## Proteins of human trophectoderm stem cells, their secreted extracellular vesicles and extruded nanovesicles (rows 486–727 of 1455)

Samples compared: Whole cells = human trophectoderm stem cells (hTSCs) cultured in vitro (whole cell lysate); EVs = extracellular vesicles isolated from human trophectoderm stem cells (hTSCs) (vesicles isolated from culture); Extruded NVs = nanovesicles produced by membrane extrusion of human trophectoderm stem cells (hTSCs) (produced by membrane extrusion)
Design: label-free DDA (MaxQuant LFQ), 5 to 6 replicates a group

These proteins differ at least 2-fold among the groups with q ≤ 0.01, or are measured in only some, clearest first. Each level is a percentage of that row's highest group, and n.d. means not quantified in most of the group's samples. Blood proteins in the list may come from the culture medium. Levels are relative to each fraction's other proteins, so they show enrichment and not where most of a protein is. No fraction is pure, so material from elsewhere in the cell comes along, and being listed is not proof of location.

Gene	Protein	Whole cells	EVs	Extruded NVs
SDHB	Succinate dehydrogenase [ubiquinone] iron-sulfur subunit, mitochondrial	35	9	100
TLN1	Talin-1	79	100	22
CDC42BPA	Serine/threonine-protein kinase MRCK alpha	9	100	46
RPL7A	Large ribosomal subunit protein eL8	38	16	100
ELP1	Elongator complex protein 1	26	16	100
HNRNPAB	Heterogeneous nuclear ribonucleoprotein A/B	59	13	100
IL6ST	Interleukin-6 receptor subunit beta	23	100	49
TOR1A	Torsin-1A	40	20	100
ZMPSTE24	CAAX prenyl protease 1 homolog	33	18	100
GCN1	Stalled ribosome sensor GCN1	44	30	100
RPS15A	Small ribosomal subunit protein uS8	71	23	100
CD99	CD99 antigen	13	100	22
UBR4	E3 ubiquitin-protein ligase UBR4	49	28	100
PSMA7	Proteasome subunit alpha type-7	100	67	25
LMAN2	Vesicular integral-membrane protein VIP36	34	21	100
ANGPTL4	Angiopoietin-related protein 4	6	100	n.d.
SLK	STE20-like serine/threonine-protein kinase	19	100	22
RND3	Rho-related GTP-binding protein RhoE	16	100	n.d.
EIF3G	Eukaryotic translation initiation factor 3 subunit G	100	19	31
RIPOR1	Rho family-interacting cell polarization regulator 1	15	100	n.d.
PUF60	60 kDa poly(U)-binding-splicing factor	100	9	10
ACBD3	Golgi resident protein GCP60	100	n.d.	12
COPA	Coatomer subunit alpha	60	24	100
ABHD12	Lysophosphatidylserine lipase ABHD12	29	25	100
TAOK3	Serine/threonine-protein kinase TAO3	24	100	49
S100A10	Protein S100-A10	23	100	18
SRM	Spermidine synthase	95	100	21
ITCH	E3 ubiquitin-protein ligase Itchy homolog	19	100	n.d.
PSMD12	26S proteasome non-ATPase regulatory subunit 12	100	78	16
PKN2	Serine/threonine-protein kinase N2	29	100	12
RAB10	Ras-related protein Rab-10	28	100	62
ELMO2	Engulfment and cell motility protein 2	32	100	21
FADS2	Acyl-CoA 6-desaturase	52	20	100
HPCAL1	Hippocalcin-like protein 1	26	100	n.d.
RAB5C	Ras-related protein Rab-5C	23	100	30
DNAJC11	DnaJ homolog subfamily C member 11	20	n.d.	100
EIF4H	Eukaryotic translation initiation factor 4H	100	21	n.d.
MOB1A	MOB kinase activator 1A	26	100	n.d.
OAT	Ornithine aminotransferase, mitochondrial	38	14	100
PDCD10	Programmed cell death protein 10	22	100	n.d.
COL18A1	Collagen alpha-1(XVIII) chain	15	100	47
LACTB	Serine beta-lactamase-like protein LACTB, mitochondrial	22	n.d.	100
NCKAP1	Nck-associated protein 1	23	100	15
GDI2	Rab GDP dissociation inhibitor beta	38	100	n.d.
SLC1A1	Excitatory amino acid transporter 3	14	100	n.d.
MAT2A	S-adenosylmethionine synthase isoform type-2	100	60	23
AGRN	Agrin	15	100	24
LNPEP	Leucyl-cystinyl aminopeptidase	43	20	100
PRPF8	Pre-mRNA-processing-splicing factor 8	93	17	100
RPL18	Large ribosomal subunit protein eL18	56	21	100
PPIA	Peptidyl-prolyl cis-trans isomerase A	63	100	9
PALS1	Protein PALS1	19	100	n.d.
IDH2	Isocitrate dehydrogenase [NADP], mitochondrial	42	15	100
SSR4	Translocon-associated protein subunit delta	42	23	100
RRM2	Ribonucleoside-diphosphate reductase subunit M2	100	25	n.d.
BAIAP2	BAR/IMD domain-containing adapter protein 2	19	100	n.d.
STAU1	Double-stranded RNA-binding protein Staufen homolog 1	45	20	100
PSMD11	26S proteasome non-ATPase regulatory subunit 11	100	39	15
IGFBP7	Insulin-like growth factor-binding protein 7	12	100	17
UQCRC1	Cytochrome b-c1 complex subunit 1, mitochondrial	47	17	100
LOXL2	Lysyl oxidase homolog 2	11	100	n.d.
FAU	Ubiquitin-like FUBI-ribosomal protein eS30 fusion protein	100	13	77
ESYT2	Extended synaptotagmin-2	32	17	100
UQCRC2	Cytochrome b-c1 complex subunit 2, mitochondrial	38	22	100
NNMT	Nicotinamide N-methyltransferase	100	71	16
NDUFB10	NADH dehydrogenase [ubiquinone] 1 beta subcomplex subunit 10	19	n.d.	100
SCARB1	Scavenger receptor class B member 1	20	100	n.d.
CISD2	CDGSH iron-sulfur domain-containing protein 2	46	22	100
STT3B	Dolichyl-diphosphooligosaccharide--protein glycosyltransferase subunit STT3B	42	24	100
GLUD1/GLUD2	Glutamate dehydrogenase 1, mitochondrial	58	24	100
LGALS1	Galectin-1	100	77	15
MYL6	Myosin light polypeptide 6	47	27	100
LIMA1	LIM domain and actin-binding protein 1	100	21	25
TMEM245	Transmembrane protein 245	17	n.d.	100
ESYT1	Extended synaptotagmin-1	49	30	100
RPLP0	Large ribosomal subunit protein uL10	56	30	100
CPT1A	Carnitine O-palmitoyltransferase 1, liver isoform	33	n.d.	100
TAP2	Antigen peptide transporter 2	16	n.d.	100
SPTBN1	Spectrin beta chain, non-erythrocytic 1	93	37	100
AGK	Acylglycerol kinase, mitochondrial	28	n.d.	100
ARPC4	Actin-related protein 2/3 complex subunit 4	100	95	24
C1QBP	Complement component 1 Q subcomponent-binding protein, mitochondrial	53	26	100
HSPG2	Basement membrane-specific heparan sulfate proteoglycan core protein	7	100	33
VAT1	Synaptic vesicle membrane protein VAT-1 homolog	28	100	45
CYRIB	CYFIP-related Rac1 interactor B	33	100	n.d.
ECH1	Delta(3,5)-Delta(2,4)-dienoyl-CoA isomerase, mitochondrial	48	22	100
LBR	Delta(14)-sterol reductase LBR	51	21	100
SF3A1	Splicing factor 3A subunit 1	100	n.d.	17
STK38	Serine/threonine-protein kinase 38	34	100	31
ACOT1/ACOT2	Acyl-coenzyme A thioesterase 1	21	n.d.	100
EMC3	ER membrane protein complex subunit 3	15	n.d.	100
SNU13	Ribonucloprotein	100	n.d.	11
S100A13	Protein S100-A13	26	100	n.d.
PDCD6	Programmed cell death protein 6	21	100	n.d.
PHB2	Prohibitin-2	39	24	100
RPL24	Large ribosomal subunit protein eL24	52	27	100
PDLIM5	PDZ and LIM domain protein 5	100	31	45
SPATS2L	SPATS2-like protein	100	33	76
SRP9	Signal recognition particle 9 kDa protein	82	26	100
HEXB	Beta-hexosaminidase subunit beta	100	26	15
VPS28	Vacuolar protein sorting-associated protein 28 homolog	26	100	n.d.
NAPG	Gamma-soluble NSF attachment protein	39	100	25
EWSR1	RNA-binding protein EWS	100	n.d.	27
ANXA4	Annexin A4	37	100	n.d.
EIF2B4	Translation initiation factor eIF2B subunit delta	32	28	100
ADAM10	Disintegrin and metalloproteinase domain-containing protein 10	20	91	100
COPG1	Coatomer subunit gamma-1	78	24	100
RPS4X	Small ribosomal subunit protein eS4, X isoform	65	32	100
IQGAP3	Ras GTPase-activating-like protein IQGAP3	22	100	61
DDAH2	Putative hydrolase DDAH2	26	100	n.d.
JPT2	Jupiter microtubule associated homolog 2	100	26	n.d.
DNM1L	Dynamin-1-like protein	100	34	n.d.
NACA	Nascent polypeptide-associated complex subunit alpha	100	54	16
TMED2	Transmembrane emp24 domain-containing protein 2	62	17	100
UFD1	Ubiquitin recognition factor in ER-associated degradation protein 1	100	43	32
EPRS1	Bifunctional glutamate/proline--tRNA ligase	60	32	100
PAK2	Serine/threonine-protein kinase PAK 2	95	100	22
FXR1	RNA-binding protein FXR1	68	29	100
TRIP12	E3 ubiquitin-protein ligase TRIP12	100	84	30
TAPBP	Tapasin	22	33	100
APMAP	Adipocyte plasma membrane-associated protein	35	34	100
USO1	General vesicular transport factor p115	100	16	41
RPL12	Large ribosomal subunit protein uL11	76	28	100
FLOT1	Flotillin-1	34	100	65
PLIN3	Perilipin-3	100	48	27
PDIA5	Protein disulfide-isomerase A5	82	28	100
TMTC3	Protein O-mannosyl-transferase TMTC3	15	n.d.	100
PSMA6	Proteasome subunit alpha type-6	99	100	31
STX4	Syntaxin-4	16	100	25
EEF1A1/EEF1A1P5	Elongation factor 1-alpha 1	82	100	30
CYB5R1	NADH-cytochrome b5 reductase 1	21	n.d.	100
MACROH2A1	Core histone macro-H2A.1	60	15	100
CNOT1	CCR4-NOT transcription complex subunit 1	100	43	20
AHNAK	Neuroblast differentiation-associated protein AHNAK	100	68	32
RPL7	Large ribosomal subunit protein uL30	49	33	100
RPS3	Small ribosomal subunit protein uS3	90	35	100
ACTR3	Actin-related protein 3	69	100	21
TMED4	Transmembrane emp24 domain-containing protein 4	70	24	100
NRP2	Neuropilin-2	22	100	60
RPS6	Small ribosomal subunit protein eS6	80	31	100
TMEM43	Transmembrane protein 43	41	26	100
ATP5MF-PTCD1	ATP5MF-PTCD1 readthrough	27	13	100
NAMPT	Nicotinamide phosphoribosyltransferase	100	78	13
DLD	Dihydrolipoyl dehydrogenase, mitochondrial	71	28	100
IDH3A	Isocitrate dehydrogenase [NAD] subunit alpha, mitochondrial	81	30	100
ARCN1	Coatomer subunit delta	100	36	18
HSPE1	10 kDa heat shock protein, mitochondrial	50	27	100
LSS	Lanosterol synthase	66	36	100
EIF3J	Eukaryotic translation initiation factor 3 subunit J	100	21	n.d.
ATP5ME	ATP synthase F(0) complex subunit e, mitochondrial	8	n.d.	100
STING1	Stimulator of interferon genes protein	31	n.d.	100
NECTIN2	Nectin-2	19	100	18
SYNCRIP	Heterogeneous nuclear ribonucleoprotein Q	82	32	100
NIPSNAP1	Protein NipSnap homolog 1	35	18	100
WFS1	Wolframin	29	n.d.	100
SLC25A12	Electrogenic aspartate/glutamate antiporter SLC25A12, mitochondrial	23	n.d.	100
MFSD10	Major facilitator superfamily domain-containing protein 10	23	n.d.	100
RPN1	Dolichyl-diphosphooligosaccharide--protein glycosyltransferase subunit 1	51	31	100
SPTAN1	Spectrin alpha chain, non-erythrocytic 1	96	38	100
SLC25A13	Electrogenic aspartate/glutamate antiporter SLC25A13, mitochondrial	36	n.d.	100
EPHX1	Epoxide hydrolase 1	22	33	100
PCYOX1	Prenylcysteine oxidase 1	37	25	100
RAN	GTP-binding nuclear protein Ran	100	43	25
MEST	Mesoderm-specific transcript homolog protein	12	24	100
ATP13A3	Polyamine-transporting ATPase 13A3	29	100	45
SAMM50	Sorting and assembly machinery component 50 homolog	29	n.d.	100
CAMK2G	Calcium/calmodulin-dependent protein kinase type II subunit gamma	48	34	100
FDFT1	Squalene synthase	37	29	100
PCNA	Proliferating cell nuclear antigen	100	30	22
BASP1	Brain acid soluble protein 1	25	100	24
DDB1	DNA damage-binding protein 1	100	41	31
PIP4K2C	Phosphatidylinositol 5-phosphate 4-kinase type-2 gamma	26	100	n.d.
UBE2I	SUMO-conjugating enzyme UBC9	100	25	n.d.
NUP93	Nuclear pore complex protein Nup93	100	21	55
SNX9	Sorting nexin-9	28	57	100
ARFGAP1	ADP-ribosylation factor GTPase-activating protein 1	100	29	70
CPD	Carboxypeptidase D	30	n.d.	100
EPN1	Epsin-1	53	100	27
DDAH1	N(G),N(G)-dimethylarginine dimethylaminohydrolase 1	24	100	n.d.
TMX3	Protein disulfide-isomerase TMX3	39	33	100
AK1	Adenylate kinase isoenzyme 1	63	100	29
SEC23A	Protein transport protein Sec23A	36	35	100
CLPTM1	Putative lipid scramblase CLPTM1	49	27	100
PCBP2	Poly(rC)-binding protein 2	100	88	29
SLC12A4	Solute carrier family 12 member 4	38	78	100
RAB35	Ras-related protein Rab-35	n.d.	100	16
ADD1	Alpha-adducin	28	100	n.d.
HEBP1	Heme-binding protein 1	33	100	n.d.
SUB1	Activated RNA polymerase II transcriptional coactivator p15	100	n.d.	24
NES	Nestin	100	n.d.	32
ECE1	Endothelin-converting enzyme 1	22	100	34
EMC1	ER membrane protein complex subunit 1	36	22	100
RDH11	Retinol dehydrogenase 11	38	26	100
MRPS22	Small ribosomal subunit protein mS22	33	n.d.	100
DDOST	Dolichyl-diphosphooligosaccharide--protein glycosyltransferase 48 kDa subunit	46	24	100
PIGS	GPI-anchor transamidase component PIGS	37	26	100
CARS1	Cysteine--tRNA ligase, cytoplasmic	100	77	22
ATIC	Bifunctional purine biosynthesis protein ATIC	89	100	14
HDLBP	Vigilin	100	31	47
CAPN2	Calpain-2 catalytic subunit	64	100	27
FAR1	Fatty acyl-CoA reductase 1	26	n.d.	100
HSPA5	Endoplasmic reticulum chaperone BiP	100	39	58
EFHD2	EF-hand domain-containing protein D2	81	100	28
CSDE1	Cold shock domain-containing protein E1	100	72	35
OSBPL3	Oxysterol-binding protein-related protein 3	28	26	100
NDUFB8	NADH dehydrogenase [ubiquinone] 1 beta subcomplex subunit 8, mitochondrial	24	n.d.	100
DOCK1	Dedicator of cytokinesis protein 1	32	100	n.d.
LMAN1	Protein ERGIC-53	40	28	100
RPL32	Large ribosomal subunit protein eL32	87	24	100
HSPA8	Heat shock cognate 71 kDa protein	100	88	30
UACA	Uveal autoantigen with coiled-coil domains and ankyrin repeats	70	100	23
UBXN6	UBX domain-containing protein 6	26	100	n.d.
PDE5A	cGMP-specific 3',5'-cyclic phosphodiesterase	36	100	14
CAPRIN1	Caprin-1	100	34	33
TOMM40	Mitochondrial import receptor subunit TOM40 homolog	47	23	100
MAN1B1	Endoplasmic reticulum mannosyl-oligosaccharide 1,2-alpha-mannosidase	25	n.d.	100
IGF2BP2	Insulin-like growth factor 2 mRNA-binding protein 2	55	29	100
MGAT5	Alpha-1,6-mannosylglycoprotein 6-beta-N-acetylglucosaminyltransferase A	10	40	100
BCL2L13	Bcl-2-like protein 13	24	n.d.	100
EIF4G1	Eukaryotic translation initiation factor 4 gamma 1	100	40	34
RPS25	Small ribosomal subunit protein eS25	83	29	100
TBC1D10B	TBC1 domain family member 10B	24	100	n.d.
POR	NADPH--cytochrome P450 reductase	42	18	100
EEF2	Elongation factor 2	94	100	18
LETM1	Mitochondrial proton/calcium exchanger protein	34	n.d.	100
SBF1	Myotubularin-related protein 5	n.d.	100	29
ATXN10	Ataxin-10	100	70	36
ATP5MK	ATP synthase F(0) complex subunit k, mitochondrial	8	n.d.	100
PRMT1	Protein arginine N-methyltransferase 1	100	37	n.d.
RPL35A	Large ribosomal subunit protein eL33	40	24	100
RAB3B	Ras-related protein Rab-3B	28	100	72
H2AC14/H2AC12/H2AJ/…	Histone H2A type 1-J	84	16	100
TBL2	Transducin beta-like protein 2	31	n.d.	100
NBAS	NBAS subunit of NRZ tethering complex	30	n.d.	100
TXLNA	Alpha-taxilin	100	18	46
EIF6	Eukaryotic translation initiation factor 6	100	63	35
MYL12A	Myosin regulatory light chain 12A	32	37	100
RAB11B/RAB11A	Ras-related protein Rab-11B	33	100	79
LDHA	L-lactate dehydrogenase A chain	100	96	22
ETF1	Eukaryotic peptide chain release factor subunit 1	100	72	28
SDHA	Succinate dehydrogenase [ubiquinone] flavoprotein subunit, mitochondrial	36	n.d.	100
BAX	Apoptosis regulator BAX	100	91	34